# Human blood plasma proteins before and at diagnosis of typhoid fever after challenge with toxigenic or toxin-negative Salmonella Typhi

Healthy adult volunteers in a controlled human infection study were given either wild-type Salmonella Typhi or a toxin-negative strain lacking the typhoid toxin genes pltA, pltB and cdtB. Plasma was taken before infection and again at typhoid diagnosis, when participants were bacteraemic. Typhoid toxin carries a DNase subunit (CdtB) that damages host DNA and triggers DNA damage responses. Although the toxin is usually regarded as a virulence factor, in this challenge it was associated with shorter bacteraemia, and the study attributes this to toxin-induced host antimicrobial responses, including release of lysozyme. The 14 most abundant plasma proteins, including albumin, immunoglobulins, fibrinogen and complement C3, were removed by immunodepletion before analysis, so they are not represented here.

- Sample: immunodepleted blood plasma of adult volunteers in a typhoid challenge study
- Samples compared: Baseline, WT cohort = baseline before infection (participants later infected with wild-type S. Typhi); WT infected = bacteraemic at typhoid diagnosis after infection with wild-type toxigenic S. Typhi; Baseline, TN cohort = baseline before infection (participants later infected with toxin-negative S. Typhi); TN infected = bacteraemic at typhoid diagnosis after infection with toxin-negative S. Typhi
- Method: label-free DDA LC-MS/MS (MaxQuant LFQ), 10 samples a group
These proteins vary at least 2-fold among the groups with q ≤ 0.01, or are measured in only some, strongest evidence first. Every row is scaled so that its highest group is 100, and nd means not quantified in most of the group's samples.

| symbol | accession | name | Baseline, WT cohort | WT infected | Baseline, TN cohort | TN infected |
| --- | --- | --- | --- | --- | --- | --- |
| CRP | P02741 | C-reactive protein | 10 | 100 | 2 | 81 |
| B2M | P61769 | Beta-2-microglobulin | 20 | 100 | 42 | 88 |
| LRG1 | P02750 | Leucine-rich alpha-2-glycoprotein | 25 | 81 | 24 | 100 |
| LBP | P18428 | Lipopolysaccharide-binding protein | 30 | 87 | 24 | 100 |
| TFRC | P02786 | Transferrin receptor protein 1 | 24 | 75 | 20 | 100 |
| APOC3 | P02656 | Apolipoprotein C-III | 27 | 80 | 80 | 100 |
| SERPINA5 | P05154 | Plasma serine protease inhibitor | 72 | 55 | 100 | 42 |
| ADA2 | Q9NZK5 | Adenosine deaminase 2 | 34 | 100 | 42 | 72 |
| LYZ | P61626 | Lysozyme C | 45 | 91 | 83 | 100 |
| C9 | P02748 | Complement component C9 | 61 | 100 | 49 | 87 |
| VWF | P04275 | von Willebrand factor | 51 | 71 | 43 | 100 |
| MARCO | Q9UEW3 | Macrophage receptor MARCO | 81 | 100 | 46 | 59 |

The acute-phase and infection-response proteins C-reactive protein, lipopolysaccharide-binding protein and leucine-rich alpha-2-glycoprotein are low before infection and rise in both infected groups, whichever strain was given. Lysozyme and apolipoprotein C-III are high in both infected groups but also in the pre-infection samples of the toxin-negative group, so toxin dependence is not obvious from group averages alone. Transferrin receptor in plasma is the soluble shed form, which rises when erythropoiesis is iron-restricted.